## Proteome of human blood neutrophils: normal-density cells from untreated and G-CSF-treated donors, and low-density cells from G-CSF-treated donors [1-305 of 611]

On a Ficoll density gradient, most blood neutrophils sediment with the red cells as normal-density neutrophils, while low-density neutrophils stay in the mononuclear layer. Low-density neutrophils are rare in healthy people but increase in inflammatory disease and after granulocyte colony-stimulating factor (G-CSF), a cytokine given to donors at 5 µg/kg twice daily for four days to mobilise cells from the bone marrow. Neutrophils from each layer were enriched by magnetic beads or cell sorting and analysed as whole-cell lysates. The untreated healthy donors are different people from the G-CSF-treated donors.

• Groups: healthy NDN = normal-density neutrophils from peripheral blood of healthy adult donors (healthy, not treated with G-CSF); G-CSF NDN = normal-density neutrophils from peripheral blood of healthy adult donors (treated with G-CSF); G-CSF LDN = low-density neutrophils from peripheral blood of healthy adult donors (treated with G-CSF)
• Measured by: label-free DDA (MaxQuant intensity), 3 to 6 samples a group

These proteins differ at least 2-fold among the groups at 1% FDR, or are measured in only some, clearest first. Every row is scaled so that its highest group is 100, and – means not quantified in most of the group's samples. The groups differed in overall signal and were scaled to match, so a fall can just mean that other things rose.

| gene | protein name | healthy NDN | G-CSF NDN | G-CSF LDN |
| --- | --- | --- | --- | --- |
| DDX21 | Nucleolar RNA helicase 2 | <1 | 9 | 100 |
| CAMP | Cathelicidin antimicrobial peptide | 100 | 38 | 1 |
| NAIP | Baculoviral IAP repeat-containing protein 1 | 1 | 100 | 3 |
| CST7 | Cystatin-F | <1 | 45 | 100 |
| MCM7 | DNA replication licensing factor MCM7 | 1 | 3 | 100 |
| CRISP3 | Cysteine-rich secretory protein 3 | 100 | 17 | 2 |
| MMP9 | Matrix metalloproteinase-9 | 100 | 30 | 2 |
| LRPPRC | Leucine-rich PPR motif-containing protein, mitochondrial | 2 | 11 | 100 |
| ITGAX | Integrin alpha-X | 35 | 100 | 2 |
| TFRC | Transferrin receptor protein 1 | – | 3 | 100 |
| FASN | Fatty acid synthase | 3 | 37 | 100 |
| SMC2 | Structural maintenance of chromosomes protein 2 | 3 | 33 | 100 |
| HAT1 | Histone acetyltransferase type B catalytic subunit | 3 | 16 | 100 |
| SHMT2 | Serine hydroxymethyltransferase, mitochondrial | 3 | 23 | 100 |
| OLR1 | Oxidized low-density lipoprotein receptor 1 | 100 | 17 | 1 |
| MCM5 | DNA replication licensing factor MCM5 | – | 2 | 100 |
| MCM3 | DNA replication licensing factor MCM3 | 4 | 6 | 100 |
| LIG1 | DNA ligase 1 | – | 1 | 100 |
| EIF5B | Eukaryotic translation initiation factor 5B | 3 | 45 | 100 |
| MKI67 | Proliferation marker protein Ki-67 | 1 | 5 | 100 |
| CEBPE | CCAAT/enhancer-binding protein epsilon | 7 | 3 | 100 |
| RPL10 | Large ribosomal subunit protein uL16 | 4 | 7 | 100 |
| STEAP4 | Metalloreductase STEAP4 | 100 | 84 | 4 |
| CXCR2 | C-X-C chemokine receptor type 2 | 100 | 76 | 1 |
| IDE | Insulin-degrading enzyme | 2 | 57 | 100 |
| MME | Neprilysin | 100 | 5 | 2 |
| FCGR3B | Low affinity immunoglobulin gamma Fc region receptor III-B | 100 | 15 | 1 |
| PTX3 | Pentraxin-related protein PTX3 | 100 | 19 | 4 |
| CA4 | Carbonic anhydrase 4 | 100 | 24 | 3 |
| LILRB3 | Leukocyte immunoglobulin like receptor B3 | 4 | 100 | 7 |
| PLBD1 | Phospholipase B-like 1 | 100 | 34 | 5 |
| SMC4 | Structural maintenance of chromosomes protein 4 | 2 | 23 | 100 |
| GRPEL1 | GrpE protein homolog 1, mitochondrial | 2 | 22 | 100 |
| ALPL | Alkaline phosphatase, tissue-nonspecific isozyme | 4 | 100 | 13 |
| RPL9 | Large ribosomal subunit protein uL6 | 6 | 30 | 100 |
| GTF2I | General transcription factor II-I | 7 | 3 | 100 |
| NAMPT | Nicotinamide phosphoribosyltransferase | 67 | 100 | 7 |
| DDX18 | ATP-dependent RNA helicase DDX18 | – | 6 | 100 |
| NCF1/NCF1B/NCF1C | Neutrophil cytosol factor 1 | 100 | 30 | 7 |
| LRRC59 | Leucine-rich repeat-containing protein 59 | 7 | 44 | 100 |
| FTH1 | Ferritin heavy chain | 6 | 100 | 3 |
| RPL24 | Large ribosomal subunit protein eL24 | 6 | 21 | 100 |
| VNN2 | Pantetheine hydrolase VNN2 | 100 | 73 | 7 |
| PSME3 | Proteasome activator complex subunit 3 | 7 | 41 | 100 |
| LTF | Lactotransferrin | 100 | 31 | 7 |
| SEC24D | Protein transport protein Sec24D | 7 | 43 | 100 |
| RPS5 | Small ribosomal subunit protein uS7 | 5 | 11 | 100 |
| ALDH3B1 | Aldehyde dehydrogenase family 3 member B1 | 100 | 22 | 5 |
| SUPT16H | FACT complex subunit SPT16 | 6 | 22 | 100 |
| PRMT1 | Protein arginine N-methyltransferase 1 | 5 | 48 | 100 |
| PCNA | Proliferating cell nuclear antigen | 7 | 36 | 100 |
| RPL3 | Large ribosomal subunit protein uL3 | 4 | 19 | 100 |
| HYOU1 | Hypoxia up-regulated protein 1 | 9 | 35 | 100 |
| RPL23 | Large ribosomal subunit protein uL14 | 4 | 20 | 100 |
| TRIM28 | Transcription intermediary factor 1-beta | 9 | 18 | 100 |
| SRP72 | Signal recognition particle subunit SRP72 | 7 | 37 | 100 |
| EIF4G1 | Eukaryotic translation initiation factor 4 gamma 1 | 10 | 45 | 100 |
| RPL28 | Large ribosomal subunit protein eL28 | 5 | 35 | 100 |
| SOD2 | Superoxide dismutase [Mn], mitochondrial | 50 | 100 | 6 |
| FGL2 | Fibroleukin | 100 | 26 | 3 |
| PLXNC1 | Plexin-C1 | 100 | 49 | 4 |
| SERBP1 | SERPINE1 mRNA-binding protein 1 | 3 | 27 | 100 |
| CR1 | Complement receptor type 1 | 18 | 100 | 9 |
| PDXDC1/PDXDC2P | Pyridoxal-dependent decarboxylase domain-containing protein 1 | 4 | 27 | 100 |
| LILRA3 | Leukocyte immunoglobulin-like receptor subfamily A member 3 | 100 | 49 | 6 |
| MCM4 | DNA replication licensing factor MCM4 | – | 9 | 100 |
| HDLBP | Vigilin | 6 | 26 | 100 |
| CYP51A1 | Lanosterol 14-alpha demethylase | – | 5 | 100 |
| MGAM | Maltase-glucoamylase | 100 | 62 | 11 |
| BAZ1A | Bromodomain adjacent to zinc finger domain protein 1A | 5 | 25 | 100 |
| CD55 | Complement decay-accelerating factor | 39 | 100 | 4 |
| RFC2 | Replication factor C subunit 2 | 4 | 35 | 100 |
| ITGAM | Integrin alpha-M | 100 | 51 | 11 |
| KCTD12 | BTB/POZ domain-containing protein KCTD12 | 100 | 49 | 7 |
| CD101 | Immunoglobulin superfamily member 2 | 100 | 2 | – |
| HVCN1 | Voltage-gated hydrogen channel 1 | 100 | 6 | – |
| SLC44A2 | Choline transporter-like protein 2 | 100 | 19 | 5 |
| ANPEP | Aminopeptidase N | 69 | 100 | 13 |
| MX2 | Interferon-induced GTP-binding protein Mx2 | 100 | 94 | 4 |
| SND1 | Staphylococcal nuclease domain-containing protein 1 | 14 | 41 | 100 |
| CPPED1 | Serine/threonine-protein phosphatase CPPED1 | 100 | 70 | 11 |
| NDUFA8 | NADH dehydrogenase [ubiquinone] 1 alpha subcomplex subunit 8 | 5 | 5 | 100 |
| MCM6 | DNA replication licensing factor MCM6 | – | 7 | 100 |
| LNPEP | Leucyl-cystinyl aminopeptidase | 8 | 99 | 100 |
| HSPH1 | Heat shock protein 105 kDa | 6 | 36 | 100 |
| HSPA9 | Stress-70 protein, mitochondrial | 10 | 53 | 100 |
| C5AR1 | C5a anaphylatoxin chemotactic receptor 1 | 100 | 54 | 4 |
| RPL26L1/RPL26 | Ribosomal protein uL24-like | 5 | 27 | 100 |
| NCF2 | Neutrophil cytosol factor 2 | 100 | 48 | 15 |
| ALB | Albumin | 100 | 64 | 15 |
| RBMS1/RBMS3 | RNA-binding motif, single-stranded-interacting protein 1 | 4 | 47 | 100 |
| RRM2B | Ribonucleoside-diphosphate reductase subunit M2 B | 100 | – | 4 |
| CSDE1 | Cold shock domain-containing protein E1 | 4 | 11 | 100 |
| GNG2 | Guanine nucleotide-binding protein G(I)/G(S)/G(O) subunit gamma-2 | 100 | 23 | 10 |
| MCM2 | DNA replication licensing factor MCM2 | – | 6 | 100 |
| GIMAP4 | GTPase IMAP family member 4 | 100 | 11 | 3 |
| PADI4 | Protein-arginine deiminase type-4 | 100 | 37 | 12 |
| PLAUR | Urokinase plasminogen activator surface receptor | 100 | 14 | 2 |
| ALDH18A1 | Delta-1-pyrroline-5-carboxylate synthase | – | 9 | 100 |
| RPL35 | Large ribosomal subunit protein uL29 | 9 | 26 | 100 |
| FKBP4 | Peptidyl-prolyl cis-trans isomerase FKBP4 | 7 | 31 | 100 |
| PTPRJ | Receptor-type tyrosine-protein phosphatase eta | 100 | 38 | 9 |
| RPL7A | Large ribosomal subunit protein eL8 | 5 | 43 | 100 |
| MAP4 | Microtubule-associated protein 4 | 6 | 32 | 100 |
| GLS | Glutaminase kidney isoform, mitochondrial | – | 8 | 100 |
| RPLP0/RPLP0P6 | Large ribosomal subunit protein uL10 | 13 | 36 | 100 |
| RRBP1 | Ribosome-binding protein 1 | 10 | 49 | 100 |
| CPSF6 | Cleavage and polyadenylation specificity factor subunit 6 | 13 | 49 | 100 |
| LTA4H | Leukotriene A-4 hydrolase | 100 | 49 | 18 |
| DDX5 | Probable ATP-dependent RNA helicase DDX5 | 12 | 31 | 100 |
| RANGAP1 | Ran GTPase-activating protein 1 | 12 | 67 | 100 |
| PARP1 | Poly [ADP-ribose] polymerase 1 | – | 7 | 100 |
| CTBS | Di-N-acetylchitobiase | 100 | 30 | 7 |
| XRN2 | 5'-3' exoribonuclease 2 | 9 | 65 | 100 |
| RPL8 | Large ribosomal subunit protein uL2 | 5 | 19 | 100 |
| RPL4 | Large ribosomal subunit protein uL4 | 9 | 34 | 100 |
| RRM1 | Ribonucleoside-diphosphate reductase large subunit | – | 13 | 100 |
| ORM1 | Alpha-1-acid glycoprotein 1 | 100 | 30 | 5 |
| RPL11 | Large ribosomal subunit protein uL5 | 7 | 43 | 100 |
| MAT2B | Methionine adenosyltransferase 2 subunit beta | 9 | 10 | 100 |
| LRRC25 | Leucine-rich repeat-containing protein 25 | 47 | 100 | 4 |
| GMPS | GMP synthase [glutamine-hydrolyzing] | 12 | 22 | 100 |
| ITM2B | Integral membrane protein 2B | 73 | 100 | 9 |
| MTDH | Protein LYRIC | 8 | 35 | 100 |
| TXNDC5 | Thioredoxin domain-containing protein 5 | 12 | 55 | 100 |
| NCF4 | Neutrophil cytosol factor 4 | 100 | 41 | 18 |
| FGR | Tyrosine-protein kinase Fgr | 100 | 75 | 18 |
| STOML2 | Stomatin-like protein 2, mitochondrial | 11 | 24 | 100 |
| RPS4X | Small ribosomal subunit protein eS4, X isoform | 15 | 26 | 100 |
| RACK1 | Small ribosomal subunit protein RACK1 | 17 | 35 | 100 |
| NDUFV1 | NADH dehydrogenase [ubiquinone] flavoprotein 1, mitochondrial | 6 | 41 | 100 |
| PUF60 | Poly(U)-binding-splicing factor PUF60 | 11 | 35 | 100 |
| CTSD | Cathepsin D | 16 | 75 | 100 |
| RPS16 | Small ribosomal subunit protein uS9 | 9 | 37 | 100 |
| RPL13A/RPL13AP3 | Large ribosomal subunit protein uL13 | 11 | 37 | 100 |
| ERG | Transcriptional regulator ERG | 11 | 10 | 100 |
| FCGR2A | Low affinity immunoglobulin gamma Fc region receptor II-a | 46 | 100 | 5 |
| SDCBP | Syntenin-1 | 100 | 57 | 15 |
| CFP | Properdin | 100 | 18 | 8 |
| NCL | Nucleolin | 12 | 30 | 100 |
| MRPL47 | Large ribosomal subunit protein uL29m | 11 | 18 | 100 |
| SDF2L1 | Stromal cell-derived factor 2-like protein 1 | 6 | 39 | 100 |
| MYDGF | Myeloid-derived growth factor | 10 | 60 | 100 |
| LYN | Tyrosine-protein kinase Lyn | 100 | 65 | 18 |
| DHCR24 | Delta(24)-sterol reductase | – | 7 | 100 |
| PYGL | Glycogen phosphorylase, liver form | 100 | 55 | 14 |
| RPL36 | Large ribosomal subunit protein eL36 | 12 | 43 | 100 |
| IFI30 | Gamma-interferon-inducible lysosomal thiol reductase | 9 | 100 | 19 |
| RPL22 | Large ribosomal subunit protein eL22 | 10 | 47 | 100 |
| RRP12 | RRP12-like protein | – | 13 | 100 |
| SEL1L | Protein sel-1 homolog 1 | 8 | 21 | 100 |
| PHPT1 | 14 kDa phosphohistidine phosphatase | 100 | 16 | 7 |
| EHD1 | EH domain-containing protein 1 | 100 | 59 | 22 |
| CASP4 | Caspase-4 | 77 | 100 | 14 |
| ITGB2 | Integrin beta-2 | 100 | 56 | 18 |
| RBM3 | RNA-binding protein 3 | 12 | 43 | 100 |
| RPS3 | Small ribosomal subunit protein uS3 | 17 | 34 | 100 |
| RSL1D1 | Ribosomal L1 domain-containing protein 1 | 9 | 14 | 100 |
| G6PD | Glucose-6-phosphate 1-dehydrogenase | 100 | 51 | 24 |
| ITPRIP | Inositol 1,4,5-trisphosphate receptor-interacting protein | 100 | 40 | 6 |
| HDDC2 | 5'-deoxynucleotidase HDDC2 | 100 | 47 | 7 |
| HSP90B1 | Endoplasmin | 25 | 50 | 100 |
| CD14 | Monocyte differentiation antigen CD14 | 17 | 100 | 9 |
| FMNL1 | Formin-like protein 1 | 100 | 50 | 17 |
| RPL5 | Large ribosomal subunit protein uL18 | 14 | 43 | 100 |
| GDI1 | Rab GDP dissociation inhibitor alpha | 100 | 68 | 19 |
| PTPRC | Receptor-type tyrosine-protein phosphatase C | 100 | 97 | 25 |
| RPL30 | Large ribosomal subunit protein eL30 | 21 | 28 | 100 |
| CLPB | Mitochondrial disaggregase | 11 | 9 | 100 |
| TIMP2 | Metalloproteinase inhibitor 2 | 100 | 64 | 11 |
| UGDH | UDP-glucose 6-dehydrogenase | 9 | 32 | 100 |
| AMPD3 | AMP deaminase 3 | 100 | 35 | 16 |
| ACSL4 | Long-chain-fatty-acid--CoA ligase 4 | 44 | 100 | 12 |
| RPL10A | Large ribosomal subunit protein uL1 | 11 | 37 | 100 |
| XPO5 | Exportin-5 | – | 10 | 100 |
| PITHD1 | PITH domain-containing protein 1 | 100 | 40 | 9 |
| CRELD2 | Protein disulfide isomerase CRELD2 | 18 | 39 | 100 |
| SRPRA | Signal recognition particle receptor subunit alpha | 14 | 23 | 100 |
| FCGRT | IgG receptor FcRn large subunit p51 | 100 | 50 | 12 |
| LCN2 | Neutrophil gelatinase-associated lipocalin | 100 | 56 | 18 |
| DAPK2 | Death-associated protein kinase 2 | 100 | 10 | – |
| BTF3 | Transcription factor BTF3 | 10 | 22 | 100 |
| MEFV | Pyrin | 100 | 93 | 20 |
| RPL35A | Large ribosomal subunit protein eL33 | – | 8 | 100 |
| RPL12 | Large ribosomal subunit protein uL11 | 14 | 34 | 100 |
| RPL31 | Large ribosomal subunit protein eL31 | 10 | 37 | 100 |
| SYNE1 | Nesprin-1 | 100 | 63 | 17 |
| ICAM3 | Intercellular adhesion molecule 3 | 100 | 74 | 24 |
| NAT10 | RNA cytidine acetyltransferase | – | 12 | 100 |
| TRAP1 | Heat shock protein 75 kDa, mitochondrial | – | 20 | 100 |
| POLD1 | DNA polymerase delta catalytic subunit | 10 | 24 | 100 |
| EIF3H | Eukaryotic translation initiation factor 3 subunit H | 15 | 37 | 100 |
| PDXK | Pyridoxal kinase | 100 | 29 | 17 |
| IKZF1 | DNA-binding protein Ikaros | 11 | 25 | 100 |
| JAML | Junctional adhesion molecule-like | 52 | 100 | 11 |
| NRDC | Nardilysin | 10 | 93 | 100 |
| CHI3L1 | Chitinase-3-like protein 1 | 100 | 25 | 17 |
| RGS14 | Regulator of G-protein signaling 14 | 100 | 56 | 14 |
| GSPT1/GSPT2 | Eukaryotic peptide chain release factor GTP-binding subunit ERF3A | 17 | 62 | 100 |
| RPL27 | Large ribosomal subunit protein eL27 | 10 | 20 | 100 |
| PITPNA | Phosphatidylinositol transfer protein alpha isoform | 100 | 67 | 14 |
| MRPS27 | Small ribosomal subunit protein mS27 | 10 | 33 | 100 |
| PABPC1 | Polyadenylate-binding protein 1 | 21 | 48 | 100 |
| PRCP | Lysosomal Pro-X carboxypeptidase | 100 | 61 | 20 |
| CASP1 | Caspase-1 | 100 | 83 | 13 |
| GNB1 | Guanine nucleotide-binding protein G(I)/G(S)/G(T) subunit beta-1 | 100 | 41 | 21 |
| PDIA4 | Protein disulfide-isomerase A4 | 23 | 40 | 100 |
| RPS9 | Small ribosomal subunit protein uS4 | 13 | 39 | 100 |
| HIP1 | Huntingtin-interacting protein 1 | 17 | 100 | 10 |
| SYNJ2 | Synaptojanin-2 | 100 | 79 | 7 |
| RAB24 | Ras-related protein Rab-24 | 100 | 23 | 8 |
| UPP1 | Uridine phosphorylase 1 | 9 | 100 | 26 |
| RBM39 | RNA-binding protein 39 | 10 | 70 | 100 |
| MANF | Mesencephalic astrocyte-derived neurotrophic factor | 22 | 11 | 100 |
| B4GALT5 | Beta-1,4-galactosyltransferase 5 | – | 10 | 100 |
| YBX1 | Y-box-binding protein 1 | 17 | 32 | 100 |
| DUT | Deoxyuridine 5'-triphosphate nucleotidohydrolase, mitochondrial | – | 19 | 100 |
| CYTH1 | Cytohesin-1 | 100 | 45 | 10 |
| ATP11B | Phospholipid-transporting ATPase IF | 100 | 83 | 20 |
| PBRM1 | Protein polybromo-1 | 12 | 45 | 100 |
| SSR1 | Translocon-associated protein subunit alpha | 14 | 34 | 100 |
| STAT3 | Signal transducer and activator of transcription 3 | 92 | 20 | 100 |
| RPS8 | Small ribosomal subunit protein eS8 | 14 | 36 | 100 |
| ABCE1 | ATP-binding cassette sub-family E member 1 | – | 9 | 100 |
| RPS12 | Small ribosomal subunit protein eS12 | 16 | 44 | 100 |
| MATR3 | Matrin-3 | 21 | 54 | 100 |
| SEC61B | Protein transport protein Sec61 subunit beta | 14 | 36 | 100 |
| RBBP7 | Histone-binding protein RBBP7 | 11 | 34 | 100 |
| ATAD2 | ATPase family AAA domain-containing protein 2 | – | 11 | 100 |
| SNW1 | SNW domain-containing protein 1 | – | 8 | 100 |
| RPL23A | Large ribosomal subunit protein uL23 | 11 | 40 | 100 |
| SUMF2 | Inactive C-alpha-formylglycine-generating enzyme 2 | 10 | 16 | 100 |
| BLM | RecQ-like DNA helicase BLM | 100 | 9 | 16 |
| PPP1R12B | Protein phosphatase 1 regulatory subunit 12B | 8 | 100 | – |
| CYBB | NADPH oxidase 2 | 100 | 56 | 17 |
| GCDH | Glutaryl-CoA dehydrogenase, mitochondrial | 9 | 52 | 100 |
| SLC3A2 | Amino acid transporter heavy chain SLC3A2 | – | 19 | 100 |
| CYRIB | CYFIP-related Rac1 interactor B | 100 | 51 | 25 |
| DDAH2 | Putative hydrolase DDAH2 | 18 | 100 | 11 |
| MMP8 | Neutrophil collagenase | 100 | 92 | 26 |
| EIF1 | Eukaryotic translation initiation factor 1 | 9 | 18 | 100 |
| CDK11B/CDK11A | Cyclin-dependent kinase 11B | 10 | 37 | 100 |
| DNAJC3 | DnaJ homolog subfamily C member 3 | 15 | 41 | 100 |
| HSPA1B/HSPA1A | Heat shock 70 kDa protein 1B | 100 | 68 | 26 |
| NCAPD2 | Condensin complex subunit 1 | 10 | 46 | 100 |
| ARHGAP25 | Rho GTPase-activating protein 25 | 100 | 59 | 23 |
| PAPSS1 | Bifunctional 3'-phosphoadenosine 5'-phosphosulfate synthase 1 | 19 | 64 | 100 |
| POLR2E | DNA-directed RNA polymerases I, II, and III subunit RPABC1 | – | 19 | 100 |
| DPP7 | Dipeptidyl peptidase 2 | 100 | 20 | 10 |
| RPL38 | Large ribosomal subunit protein eL38 | 15 | 41 | 100 |
| PLCL2 | Inactive phospholipase C-like protein 2 | 100 | 55 | 9 |
| PRKACA | cAMP-dependent protein kinase catalytic subunit alpha | 100 | 59 | 13 |
| NDUFB9 | NADH dehydrogenase [ubiquinone] 1 beta subcomplex subunit 9 | 10 | 41 | 100 |
| PPIH | Peptidyl-prolyl cis-trans isomerase H | 17 | 65 | 100 |
| QSOX1 | Sulfhydryl oxidase 1 | 100 | 61 | 20 |
| RPS27/RPS27L | Small ribosomal subunit protein eS27 | – | 21 | 100 |
| NUCB2 | Nucleobindin-2 | 14 | 40 | 100 |
| CYLD | Ubiquitin carboxyl-terminal hydrolase CYLD | 100 | 41 | 12 |
| IDH3A | Isocitrate dehydrogenase [NAD] subunit alpha, mitochondrial | 13 | 72 | 100 |
| NDUFA9 | NADH dehydrogenase [ubiquinone] 1 alpha subcomplex subunit 9, mitochondrial | 14 | 44 | 100 |
| PHGDH | D-3-phosphoglycerate dehydrogenase | 9 | 20 | 100 |
| SULT1B1 | Sulfotransferase 1B1 | 30 | 100 | 15 |
| CD44 | CD44 antigen | 73 | 100 | 26 |
| MYH14 | Myosin-14 | 100 | 64 | 18 |
| PPP3CA | Protein phosphatase 3 catalytic subunit alpha | 100 | 49 | 21 |
| IGHA1/IGHA2 | Immunoglobulin heavy constant alpha 1 | 100 | 28 | 10 |
| PRPF38A | Pre-mRNA-splicing factor 38A | 15 | 38 | 100 |
| RPS19 | Small ribosomal subunit protein eS19 | 19 | 20 | 100 |
| PRRC2C | Protein PRRC2C | 9 | 27 | 100 |
| RIPOR2 | Rho family-interacting cell polarization regulator 2 | 78 | 100 | 17 |
| DOCK5 | Dedicator of cytokinesis protein 5 | 100 | 50 | 12 |
| PICALM | Phosphatidylinositol-binding clathrin assembly protein | 100 | 57 | 17 |
| LSP1 | Lymphocyte-specific protein 1 | 100 | 55 | 14 |
| RPS7 | Small ribosomal subunit protein eS7 | 24 | 36 | 100 |
| AZU1 | Azurocidin | 100 | 65 | 21 |
| WDFY3 | WD repeat and FYVE domain-containing protein 3 | 55 | 100 | 12 |
| SEC61A1 | Protein transport protein Sec61 subunit alpha isoform 1 | 14 | 36 | 100 |
| RPS18 | Small ribosomal subunit protein uS13 | 12 | 35 | 100 |
| RASAL3 | RAS protein activator like-3 | 100 | 28 | 17 |
| CPT1A | Carnitine O-palmitoyltransferase 1, liver isoform | 19 | 40 | 100 |
| ACADVL | Very long-chain specific acyl-CoA dehydrogenase, mitochondrial | 22 | 69 | 100 |
| CORO1C | Coronin-1C | 100 | 47 | 18 |
| SPTLC2 | Serine palmitoyltransferase 2 | 11 | 48 | 100 |
| TYMP | Thymidine phosphorylase | 58 | 100 | 12 |
| GNA13 | Guanine nucleotide-binding protein subunit alpha-13 | 100 | 94 | 18 |
| EPHX1 | Epoxide hydrolase 1 | 100 | 13 | 21 |
| CNOT1 | CCR4-NOT transcription complex subunit 1 | 17 | 51 | 100 |
| ACAP2 | Arf-GAP with coiled-coil, ANK repeat and PH domain-containing protein 2 | 100 | 50 | 22 |
| PRPF6 | Pre-mRNA-processing factor 6 | 19 | 30 | 100 |
| DDX39A | ATP-dependent RNA helicase DDX39A | 21 | 42 | 100 |
| NAP1L1 | Nucleosome assembly protein 1-like 1 | 16 | 42 | 100 |
| NOP56 | Nucleolar protein 56 | 14 | 15 | 100 |
| RPL13 | Large ribosomal subunit protein eL13 | 19 | 31 | 100 |
| MYO1F | Unconventional myosin-If | 100 | 51 | 25 |
| SRP54 | Signal recognition particle subunit SRP54 | 19 | 37 | 100 |
| NASP | Nuclear autoantigenic sperm protein | – | 19 | 100 |
| DNAJB11 | DnaJ homolog subfamily B member 11 | 18 | 41 | 100 |
| ACOX1 | Peroxisomal acyl-coenzyme A oxidase 1 | 100 | 77 | 23 |
| MYH9 | Myosin-9 | 100 | 58 | 33 |
| PSAT1 | Phosphoserine aminotransferase | 15 | 24 | 100 |
| P3H1 | Prolyl 3-hydroxylase 1 | – | 15 | 100 |
| OSCAR | Osteoclast-associated immunoglobulin-like receptor | 100 | 55 | 16 |
| TM9SF3 | Transmembrane 9 superfamily member 3 | 20 | 24 | 100 |
| ANXA1 | Annexin A1 | 100 | 63 | 28 |
| SRPK1 | SRSF protein kinase 1 | 18 | 56 | 100 |

Low-density neutrophils peak in DNA replication and proliferation proteins (MCM3, MCM5, MCM7, LIG1, MKI67), ribosomal proteins, the transferrin receptor and the granulopoiesis transcription factor CEBPE, a pattern typical of immature, still-dividing granulocytes released early from the marrow. Markers of mature neutrophils, such as CXCR2, FCGR3B (CD16), MME (CD10), and granule proteins such as CAMP, MMP9 and CRISP3, are highest in normal-density cells from untreated donors, intermediate in normal-density cells after G-CSF and lowest in low-density cells. This is consistent with G-CSF shifting the circulating pool toward less mature cells.